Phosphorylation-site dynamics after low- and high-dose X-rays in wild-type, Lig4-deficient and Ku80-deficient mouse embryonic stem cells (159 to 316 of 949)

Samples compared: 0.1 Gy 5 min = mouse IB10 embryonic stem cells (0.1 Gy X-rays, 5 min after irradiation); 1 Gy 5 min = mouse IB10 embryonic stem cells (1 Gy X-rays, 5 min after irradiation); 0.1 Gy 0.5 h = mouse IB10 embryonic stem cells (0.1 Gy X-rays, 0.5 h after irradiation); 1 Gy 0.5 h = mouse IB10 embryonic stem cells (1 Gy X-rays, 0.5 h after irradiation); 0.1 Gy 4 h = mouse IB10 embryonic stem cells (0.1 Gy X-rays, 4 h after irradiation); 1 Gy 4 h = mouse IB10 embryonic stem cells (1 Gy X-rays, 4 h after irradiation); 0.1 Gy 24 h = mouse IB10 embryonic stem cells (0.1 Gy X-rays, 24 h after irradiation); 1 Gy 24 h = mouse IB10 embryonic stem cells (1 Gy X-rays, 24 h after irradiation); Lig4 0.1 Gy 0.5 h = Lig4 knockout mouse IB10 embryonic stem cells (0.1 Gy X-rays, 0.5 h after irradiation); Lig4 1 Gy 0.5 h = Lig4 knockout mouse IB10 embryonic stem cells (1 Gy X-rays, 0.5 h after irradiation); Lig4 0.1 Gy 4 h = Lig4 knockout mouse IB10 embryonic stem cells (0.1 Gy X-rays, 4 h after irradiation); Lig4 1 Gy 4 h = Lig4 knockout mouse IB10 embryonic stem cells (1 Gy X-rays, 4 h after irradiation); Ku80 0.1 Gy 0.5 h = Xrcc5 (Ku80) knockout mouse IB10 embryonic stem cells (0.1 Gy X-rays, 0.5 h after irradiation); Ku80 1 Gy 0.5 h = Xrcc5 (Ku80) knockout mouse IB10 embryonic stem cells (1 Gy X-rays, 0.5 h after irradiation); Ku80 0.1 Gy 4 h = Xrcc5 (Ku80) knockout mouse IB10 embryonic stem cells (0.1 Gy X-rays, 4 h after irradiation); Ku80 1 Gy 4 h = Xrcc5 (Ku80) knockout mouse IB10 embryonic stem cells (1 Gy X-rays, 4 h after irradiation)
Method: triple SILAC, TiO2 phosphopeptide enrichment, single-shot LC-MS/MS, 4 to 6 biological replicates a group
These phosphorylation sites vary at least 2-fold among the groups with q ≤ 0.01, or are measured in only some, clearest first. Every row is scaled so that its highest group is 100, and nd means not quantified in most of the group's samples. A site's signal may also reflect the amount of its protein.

Gene,Site,Accession,Name,0.1 Gy 5 min,1 Gy 5 min,0.1 Gy 0.5 h,1 Gy 0.5 h,0.1 Gy 4 h,1 Gy 4 h,0.1 Gy 24 h,1 Gy 24 h,Lig4 0.1 Gy 0.5 h,Lig4 1 Gy 0.5 h,Lig4 0.1 Gy 4 h,Lig4 1 Gy 4 h,Ku80 0.1 Gy 0.5 h,Ku80 1 Gy 0.5 h,Ku80 0.1 Gy 4 h,Ku80 1 Gy 4 h
Prrc2b,S226,UID99930,Protein PRRC2B,65,73,100,95,69,79,69,85,70,72,64,45,70,66,60,42
Bnip3,S88,UID75249,BCL2/adenovirus E1B 19 kDa protein-interacting protein 3,69,17,87,46,80,69,69,71,100,64,nd,nd,65,65,72,58
Ppp1r13l,T72,UID138108,RelA-associated inhibitor,nd,nd,nd,nd,nd,nd,nd,nd,63,100,93,24,85,69,68,40
Ahctf1,S1214,UID80517,Protein ELYS,50,37,38,43,65,57,81,69,65,49,53,64,65,46,70,100
Arl6ip4,S140,UID11945,ADP-ribosylation factor-like protein 6-interacting protein 4,15,21,39,100,58,44,14,12,nd,nd,nd,nd,nd,nd,nd,nd
Ahdc1,S842,UID80589,AT-hook DNA-binding motif-containing protein 1,nd,nd,100,61,nd,nd,nd,nd,80,66,75,34,42,53,53,20
Trp53bp1,S83,UID78395,Tumor suppressor p53-binding protein 1,70,100,67,77,40,100,65,61,48,54,41,48,45,59,33,46
Zc3h11a,S740,UID120212,Zinc finger CCCH domain-containing protein 11A,nd,nd,41,41,42,51,100,77,38,38,41,45,41,38,44,39
UID6461,S307,UID6461,Uncharacterized protein CXorf23 homolog,69,100,41,51,29,34,95,51,33,36,32,18,37,43,42,46
Hmga1,T42,UID64557,High mobility group protein HMG-I/HMG-Y,nd,nd,nd,nd,58,39,42,53,73,65,79,100,75,59,80,100
Etv3,S250,UID98814,ETS translocation variant 3,58,36,37,38,72,59,73,71,100,91,67,84,85,72,62,93
Chek2,S264,UID18439,Serine/threonine-protein kinase Chk2,nd,nd,16,100,nd,nd,nd,nd,8,44,8,37,10,47,8,23
Mdm2,S112,UID38138,E3 ubiquitin-protein ligase Mdm2,34,36,24,28,58,67,37,59,nd,nd,78,100,nd,nd,nd,nd
Tjp2,S111,UID127198,Tight junction protein ZO-2,74,78,74,64,55,68,100,68,50,47,49,45,57,51,49,41
Ung,S57,UID40455,Uracil-DNA glycosylase,64,70,52,48,51,40,77,92,92,88,90,94,100,77,94,98
Gfpt2,S244,UID32276,Glutamine--fructose-6-phosphate aminotransferase [isomerizing] 2,63,46,41,46,49,47,46,44,58,79,85,84,61,69,89,100
Smarca4,S610,UID74125,Transcription activator BRG1,89,100,47,54,32,45,67,53,48,43,29,36,40,35,30,23
Atxn2,S741,UID12702,Ataxin-2,84,80,100,98,96,73,92,91,91,98,64,39,82,98,71,71
Etv6,T18,UID133955,Transcription factor ETV6,48,43,67,69,75,69,51,59,66,95,80,100,77,74,81,87
Rps6,S240,UID113971,40S ribosomal protein S6,25,29,17,13,16,11,100,31,21,21,17,12,24,25,23,22
Fip1l1,T481,UID134434,Pre-mRNA 3'-end-processing factor FIP1,45,34,29,59,46,24,25,39,75,90,70,95,65,66,100,100
Brca1,S504,UID15649,Breast cancer type 1 susceptibility protein homolog,nd,nd,52,43,nd,nd,100,91,37,42,39,35,43,48,42,59
Znf609,S470,UID122987,Zinc finger protein 609,77,83,57,52,26,32,100,78,nd,nd,nd,nd,nd,nd,nd,nd
Tjp2,S186,UID56472,Tight junction protein ZO-2,80,88,95,84,64,92,100,82,68,67,63,55,62,60,58,46
Srrm2,T2553,UID68569,Serine/arginine repetitive matrix protein 2,nd,nd,nd,nd,nd,nd,30,40,57,59,66,90,61,60,89,100
Mast2,S1193,UID13251,Microtubule-associated serine/threonine-protein kinase 2,nd,nd,nd,nd,nd,nd,16,17,43,46,nd,nd,45,41,74,100
Clk1,T341,UID131771,Dual specificity protein kinase CLK1,nd,nd,nd,nd,nd,nd,100,87,66,69,62,44,80,81,47,32
Arid3a,T132,UID130189,AT-rich interactive domain-containing protein 3A,nd,nd,nd,nd,nd,nd,100,83,20,15,28,25,36,55,34,12
Rif1,S2121,UID120568,Telomere-associated protein RIF1,43,43,50,45,68,73,nd,nd,74,66,65,100,65,54,73,98
Hmga1,S44,UID34161,High mobility group protein HMG-I/HMG-Y,50,36,nd,nd,48,63,39,51,36,80,48,91,44,100,53,99
F11r,S288,UID98962,Junctional adhesion molecule A,36,26,16,17,21,25,14,21,30,26,38,100,47,62,44,58
Etv6,S22,UID98824,Transcription factor ETV6,49,43,66,67,75,70,51,59,79,78,78,100,76,73,81,87
Arid1a,S1184,UID11843,AT-rich interactive domain-containing protein 1A,nd,nd,38,48,37,40,51,66,50,100,57,78,45,97,42,73
Rhbdf2,S357,UID121538,Inactive rhomboid protein 2,47,42,52,47,63,100,38,61,nd,nd,nd,nd,nd,nd,nd,nd
Grb10,S384,UID103711,Growth factor receptor-bound protein 10,79,100,40,50,36,49,65,56,57,59,51,61,58,59,60,58
Mapk3,Y205,UID141081,Mitogen-activated protein kinase 3,nd,nd,18,7,18,8,29,21,100,39,32,33,39,34,40,55
Marcksl1,S104,UID37754,MARCKS-related protein,65,40,54,45,54,55,60,69,79,77,83,87,86,100,82,82
Rnmt,S100,UID55118,mRNA cap guanine-N7 methyltransferase,57,78,62,48,42,62,100,72,42,39,43,37,41,42,32,33
Mapk3,T203,UID136131,Mitogen-activated protein kinase 3,nd,nd,18,7,18,8,29,23,100,39,32,33,39,34,40,55
Chd8,T1992,UID60951,Chromodomain-helicase-DNA-binding protein 8,57,53,84,100,61,66,36,51,73,62,51,72,57,62,16,12
Taf1,S1672,UID121445,Transcription initiation factor TFIID subunit 1,53,63,89,75,99,89,86,86,nd,nd,100,94,43,23,74,69
Xpo4,S521,UID3917,Exportin-4,77,98,79,69,65,81,100,87,57,59,54,51,59,62,53,50
Nsd1,S486,UID96629,Histone-lysine N-methyltransferase,63,85,68,58,45,66,100,81,50,51,47,41,52,48,39,38
Cabin1,T2121,UID131133,,34,32,32,33,38,38,36,36,25,27,47,100,31,28,55,89
Nup153,S218,UID24724,,nd,nd,15,59,nd,nd,39,82,26,100,29,75,27,93,30,54
Nsd1,S483,UID96628,Histone-lysine N-methyltransferase,63,85,68,58,45,66,100,81,50,51,47,41,52,48,39,38
Tfeb,S113,UID118137,Transcription factor EB,50,43,46,54,58,57,54,52,62,60,70,78,59,64,88,100
Hmga1,S9,UID34166,High mobility group protein HMG-I/HMG-Y,45,43,43,91,42,58,44,42,nd,nd,nd,nd,42,100,nd,nd
Nup35,S73,UID32575,Nucleoporin NUP53,95,96,100,96,100,56,100,93,85,90,84,41,86,88,79,52
Taf1,S1669,UID121444,Transcription initiation factor TFIID subunit 1,53,48,96,78,nd,nd,86,86,nd,nd,100,94,43,23,74,69
Bnip3,S85,UID75248,BCL2/adenovirus E1B 19 kDa protein-interacting protein 3,69,17,100,45,76,69,68,69,99,64,nd,nd,64,65,59,46
Itsn2,S843,UID97353,Intersectin-2,84,100,78,73,61,66,99,88,59,60,51,50,60,61,55,47
Fam63a,S103,UID29916,Protein FAM63A,62,60,40,43,72,80,100,71,72,62,75,73,58,59,80,82
Smtnl2,S98,UID123792,Smoothelin-like protein 2,85,91,85,84,95,82,100,85,59,56,63,36,62,61,57,55
Nfatc2,S136,UID110725,"Nuclear factor of activated T-cells, cytoplasmic 2",53,76,62,56,69,67,100,72,65,55,38,30,63,60,83,98
Etv3,S245,UID98813,ETS translocation variant 3,54,34,34,35,67,55,68,66,88,83,63,78,79,67,74,100
Pola2,S147,UID113206,DNA polymerase alpha subunit B,44,41,64,53,82,100,69,87,63,71,78,82,65,65,65,76
Eif4ebp2,T70,UID133745,Eukaryotic translation initiation factor 4E-binding protein 2,nd,nd,36,31,nd,nd,100,50,26,31,22,14,34,34,26,17
Nav1,S810,UID39436,Neuron navigator 1,47,21,75,99,78,28,nd,nd,nd,nd,nd,nd,95,100,nd,nd
Itsn2,S838,UID97351,Intersectin-2,83,100,77,72,60,66,97,87,59,59,50,49,59,60,55,48
Mlx,S45,UID78767,Max-like protein X,86,100,84,81,70,77,64,67,55,60,50,41,64,64,61,57
Smtnl2,T96,UID139580,Smoothelin-like protein 2,88,90,88,84,95,82,100,85,59,56,63,36,62,61,57,52
Chmp2b,S199,UID18508,Charged multivesicular body protein 2b,30,29,nd,nd,32,25,70,62,66,69,nd,nd,75,100,66,69
Gabpb2,S218,UID32028,GA-binding protein subunit beta-2,nd,nd,nd,nd,nd,nd,100,87,73,71,68,38,59,54,44,29
Cfdp1,T202,UID131624,Craniofacial development protein 1,81,82,nd,nd,nd,nd,nd,nd,100,68,80,31,nd,nd,64,47
Kif4,S811,UID106820,Chromosome-associated kinesin KIF4,nd,nd,nd,nd,nd,nd,96,100,71,58,46,23,nd,nd,nd,nd
Hist1h1d,S2,UID104803,Histone H1.3,56,53,43,52,65,41,41,45,70,69,76,88,53,62,87,100
Setd6,S14,UID125668,N-lysine methyltransferase SETD6,89,89,76,71,100,77,83,99,80,67,nd,nd,21,17,66,75
Palld,S512,UID43975,Palladin,20,54,42,27,100,37,40,35,nd,nd,nd,nd,88,32,10,8
Spata5,S272,UID71952,Spermatogenesis-associated protein 5,87,100,95,75,93,82,93,90,82,88,26,16,84,89,76,66
Prkab1,S108,UID46038,5'-AMP-activated protein kinase subunit beta-1,80,100,53,62,41,59,61,57,51,48,43,43,50,49,44,42
Mapk6,S687,UID108365,Mitogen-activated protein kinase 6,65,43,41,52,58,39,31,38,46,63,63,78,32,55,93,100
Usp10,S209,UID113588,Ubiquitin carboxyl-terminal hydrolase 10,46,41,51,49,75,53,54,62,100,62,90,97,75,56,76,93
Tra2b,S99,UID114028,Transformer-2 protein homolog beta,39,31,53,57,77,68,44,54,71,69,65,100,67,64,76,97
Dlgap5,S66,UID73677,Disks large-associated protein 5,83,100,94,82,80,78,93,91,74,83,66,41,71,77,54,41
Prrc2b,S222,UID99928,Protein PRRC2B,64,73,100,95,69,79,69,85,69,70,64,45,72,68,64,43
Rsf1,S528,UID23729,,38,39,34,70,36,52,39,55,39,70,34,100,41,88,48,72
Sgol2,S344,UID50421,Shugoshin-like 2,93,100,66,58,75,100,87,95,54,49,67,68,51,35,54,55
Anapc1,T530,UID129895,Anaphase-promoting complex subunit 1,66,54,54,46,30,37,66,82,100,72,80,37,66,75,63,52
Prrc2a,S1002,UID31047,Protein PRRC2A,nd,nd,63,71,70,55,39,57,86,73,82,94,75,76,89,100
Spice1,S773,UID123307,Spindle and centriole-associated protein 1,nd,nd,76,100,nd,nd,19,22,nd,nd,nd,nd,nd,nd,nd,nd
Phf3,S1112,UID13927,,22,20,nd,nd,49,49,nd,nd,54,59,nd,nd,45,54,67,100
Sox2,S252,UID113462,Transcription factor SOX-2,71,79,53,36,27,50,100,69,34,33,66,32,nd,nd,20,14
Mdc1,S978,UID26097,Mediator of DNA damage checkpoint protein 1,nd,nd,nd,nd,nd,nd,nd,nd,48,100,21,86,30,78,27,56
Gja1,S328,UID103087,Gap junction alpha-1 protein,83,100,77,79,63,69,68,64,59,65,53,45,62,51,47,41
Rnf169,S234,UID25448,E3 ubiquitin-protein ligase RNF169,nd,nd,nd,nd,nd,nd,38,41,71,80,81,100,66,63,75,87
Nolc1,T212,UID62479,,41,29,53,47,68,47,32,40,76,50,53,100,61,44,77,95
Yes1,S30,UID117418,Tyrosine-protein kinase Yes,nd,nd,nd,nd,nd,nd,100,75,41,39,37,29,nd,nd,40,36
Utf1,S57,UID120038,Undifferentiated embryonic cell transcription factor 1,88,98,84,89,74,52,83,100,74,81,71,26,70,81,63,47
Rif1,S2208,UID49866,Telomere-associated protein RIF1,48,49,59,41,62,76,56,70,68,56,71,100,65,49,70,100
Chd9,S1467,UID89131,Chromodomain-helicase-DNA-binding protein 9,100,94,nd,nd,60,51,33,38,34,34,40,38,30,38,31,37
Nusap1,S318,UID111856,Nucleolar and spindle-associated protein 1,71,77,77,55,62,68,90,100,76,75,58,38,57,59,57,45
Ncoa3,S846,UID5359,Nuclear receptor coactivator 3,32,28,28,31,nd,nd,36,43,39,100,70,100,37,60,54,84
Cic,S2275,UID89266,Protein capicua homolog,62,46,38,43,76,60,74,73,100,90,74,90,86,72,79,88
Taf1,Y1665,UID141327,Transcription initiation factor TFIID subunit 1,nd,nd,100,75,nd,nd,nd,nd,nd,nd,95,89,41,22,70,66
Znf106,S1381,UID41669,Zinc finger protein 106,61,54,60,65,78,60,46,54,90,83,86,96,85,82,92,100
Mdc1,S725,UID167522,Mediator of DNA damage checkpoint protein 1,nd,nd,nd,nd,nd,nd,nd,nd,nd,nd,12,100,nd,nd,nd,nd
Numa1,S270,UID25497,,28,42,35,86,23,29,34,34,29,91,nd,nd,34,100,19,51
Pikfyve,S307,UID20796,1-phosphatidylinositol 3-phosphate 5-kinase,59,66,42,54,52,49,53,54,76,74,64,79,80,84,81,100
Asf1a,S165,UID12059,Histone chaperone ASF1A,85,100,76,82,63,96,79,62,88,84,71,52,71,79,57,41
Mapt,T711,UID199477,Microtubule-associated protein,66,84,96,90,61,84,100,78,nd,nd,30,14,46,90,55,48
UID42125,S29,UID42125,LINE-1 retrotransposable element ORF1 protein,33,29,44,46,47,40,nd,nd,55,58,73,47,62,86,71,100
Utf1,S171,UID120047,Undifferentiated embryonic cell transcription factor 1,67,73,77,60,84,88,96,100,68,64,71,40,57,50,55,43
Trp53bp1,S80,UID78393,Tumor suppressor p53-binding protein 1,72,100,69,79,41,91,67,57,50,55,43,49,46,61,34,49
Neo1,S1225,UID26041,Neogenin,49,57,38,38,nd,nd,100,80,78,82,79,82,80,77,70,73
Trp53bp1,S579,UID78430,Tumor suppressor p53-binding protein 1,nd,nd,26,100,nd,nd,20,32,33,99,nd,nd,30,77,25,51
Smarcad1,S34,UID73178,SWI/SNF-related matrix-associated actin-dependent regulator of chromatin subfamily A containing DEAD/H box 1,75,92,79,74,70,80,100,79,58,67,59,34,70,69,75,68
Ssbp3,T333,UID59756,Single-stranded DNA-binding protein 3,41,29,40,48,50,48,44,47,79,58,nd,nd,76,65,87,100
Arhgap23,S366,UID82036,Rho GTPase-activating protein 23,86,100,78,68,60,82,82,77,54,54,55,43,55,58,56,52
Srrm1,S412,UID23206,Serine/arginine repetitive matrix protein 1,nd,nd,nd,nd,nd,nd,100,62,39,41,nd,nd,32,38,33,29
Hmmr,S50,UID34224,Hyaluronan mediated motility receptor,nd,nd,nd,nd,nd,nd,22,28,44,38,37,71,36,46,63,100
Brca1,T503,UID131004,Breast cancer type 1 susceptibility protein homolog,66,69,36,39,72,100,nd,nd,nd,nd,nd,nd,nd,nd,58,67
Mapt,S704,UID146962,Microtubule-associated protein,66,84,96,90,59,83,100,78,nd,nd,30,14,48,85,46,60
Gja1,S325,UID103086,Gap junction alpha-1 protein,85,100,78,80,69,71,69,65,59,68,53,45,63,51,47,40
Mapk1,T183,UID136127,Mitogen-activated protein kinase 1,60,59,12,15,35,25,49,38,35,16,59,100,73,71,53,85
Sin3a,S431,UID48313,Paired amphipathic helix protein Sin3a,92,85,80,79,83,66,100,84,65,77,66,48,60,61,55,47
Rhbdf2,S293,UID192245,Inactive rhomboid protein 2,nd,nd,57,47,80,76,100,80,42,34,42,57,41,46,49,62
Mapt,S708,UID146963,Microtubule-associated protein,66,84,96,90,58,82,100,78,nd,nd,30,14,48,85,45,60
Sf3b1,T434,UID134709,Splicing factor 3B subunit 1,nd,nd,43,52,100,73,37,41,51,51,58,68,47,58,59,65
Cby1,S20,UID16827,Protein chibby homolog 1,43,39,53,70,61,74,48,58,63,63,67,100,61,68,66,84
Nufip2,S113,UID40985,Nuclear fragile X mental retardation-interacting protein 2,53,69,72,65,50,64,100,68,45,48,49,39,52,52,42,40
Srrm2,S1355,UID51908,Serine/arginine repetitive matrix protein 2,nd,nd,35,88,41,70,52,60,39,100,46,82,40,87,49,78
Rhbdf2,S295,UID121532,Inactive rhomboid protein 2,64,55,66,53,68,78,94,100,47,44,52,63,56,49,60,66
Mbd3,S85,UID19944,Methyl-CpG-binding domain protein 3,82,93,80,74,68,65,100,74,64,68,60,48,61,60,55,48
Dock7,S896,UID76670,Dedicator of cytokinesis protein 7,31,32,39,41,42,33,22,27,nd,nd,nd,nd,nd,nd,75,100
Fmr1,T462,UID62713,Fragile X mental retardation protein 1 homolog,69,78,92,49,38,42,100,70,34,41,nd,nd,50,43,39,35
Epha2,S898,UID98364,Ephrin type-A receptor 2,43,37,55,43,77,100,79,80,47,54,61,76,55,50,66,71
Mis18bp1,S191,UID38527,Mis18-binding protein 1,76,84,100,85,73,40,87,86,nd,nd,nd,nd,nd,nd,nd,nd
Rhbdf2,S360,UID121540,Inactive rhomboid protein 2,47,42,53,48,64,100,38,61,nd,nd,nd,nd,nd,nd,nd,nd
Kif4,S802,UID36105,Chromosome-associated kinesin KIF4,nd,nd,nd,nd,nd,nd,100,87,41,36,44,45,38,35,45,44
H2afx,S121,UID33296,Histone H2AX,90,100,59,62,44,59,68,64,50,53,58,58,46,48,49,61
Khdrbs1,S20,UID35945,"KH domain-containing, RNA-binding, signal transduction-associated protein 1",83,87,76,72,57,67,100,87,49,56,61,55,56,55,52,47
Kif4,S816,UID106821,Chromosome-associated kinesin KIF4,nd,nd,nd,nd,nd,nd,98,100,79,70,53,27,66,63,nd,nd
Eif2s2,S105,UID27073,Eukaryotic translation initiation factor 2 subunit 2,81,100,81,72,61,75,96,76,60,60,59,52,58,59,51,49
Sf3b1,T436,UID134710,Splicing factor 3B subunit 1,nd,nd,43,52,100,73,37,41,51,51,58,68,47,58,59,65
Mybbp1a,T1277,UID136477,Myb-binding protein 1A,58,58,65,56,75,48,53,66,100,75,74,26,72,75,65,51
Ndc80,S69,UID39669,Kinetochore protein NDC80 homolog,nd,nd,nd,nd,nd,nd,nd,nd,94,100,75,33,90,89,80,53
Tlk2,S111,UID13279,Serine/threonine-protein kinase tousled-like 2,57,61,52,71,61,60,46,51,91,95,78,90,82,80,82,100
Tlk2,S110,UID13278,Serine/threonine-protein kinase tousled-like 2,56,60,51,67,60,58,45,50,89,93,77,88,83,79,80,100
UID56698,S100,UID56698,,100,79,32,33,51,61,nd,nd,nd,nd,nd,nd,nd,nd,nd,nd
Phf3,S656,UID84647,,nd,nd,nd,nd,nd,nd,100,92,25,27,32,26,40,24,38,25
Erf,S185,UID43598,ETS domain-containing transcription factor ERF,nd,nd,25,35,51,40,63,70,82,68,53,66,88,57,84,100
Add1,S613,UID80143,Alpha-adducin,43,52,42,44,47,49,60,54,54,nd,nd,nd,68,55,100,90
Tjp2,T435,UID140395,Tight junction protein ZO-2,51,58,90,69,62,70,90,100,45,51,54,47,48,37,57,31
Kdm3b,S554,UID14731,Lysine-specific demethylase 3B,nd,nd,nd,nd,nd,nd,nd,nd,21,42,100,69,35,26,64,42
Mybbp1a,S1280,UID39061,Myb-binding protein 1A,87,94,98,99,100,68,89,83,87,84,84,47,89,87,82,56
Set,S28,UID126430,Protein SET,87,100,81,69,70,86,92,92,71,72,75,58,69,69,54,48
Ddx39a,S37,UID92226,ATP-dependent RNA helicase DDX39A,nd,nd,84,75,12,14,100,94,69,75,66,64,69,69,75,60
Arhgef7,S7,UID3321,Rho guanine nucleotide exchange factor 7,54,79,51,51,22,25,100,71,63,68,nd,nd,56,53,nd,nd
Utf1,S172,UID120048,Undifferentiated embryonic cell transcription factor 1,66,73,76,60,83,87,98,100,68,64,68,40,64,51,56,45
Acin1,S838,UID9214,Apoptotic chromatin condensation inducer in the nucleus,81,100,81,74,59,75,84,72,53,55,55,46,56,55,49,47
Fxr2,T413,UID134524,Fragile X mental retardation syndrome-related protein 2,76,100,81,58,35,63,96,67,30,38,nd,nd,41,44,nd,nd
Mki67,S1895,UID94204,,78,73,79,56,95,50,76,100,99,88,82,44,70,67,67,51
Eif4ebp1,S64,UID97916,Eukaryotic translation initiation factor 4E-binding protein 1,65,70,50,48,42,53,100,64,54,47,49,42,52,51,47,44
Pxn,S83,UID28998,Paxillin,60,43,55,57,78,63,81,77,79,75,78,87,75,69,85,100
Rangap1,S444,UID113373,Ran GTPase-activating protein 1,78,77,100,89,96,56,83,95,85,80,73,43,84,74,69,49
Pnn,S451,UID112052,Pinin,nd,nd,nd,nd,nd,nd,nd,nd,35,54,36,100,50,60,57,92
Zbtb21,S435,UID95523,,nd,nd,32,43,29,30,27,31,100,28,nd,nd,43,50,nd,nd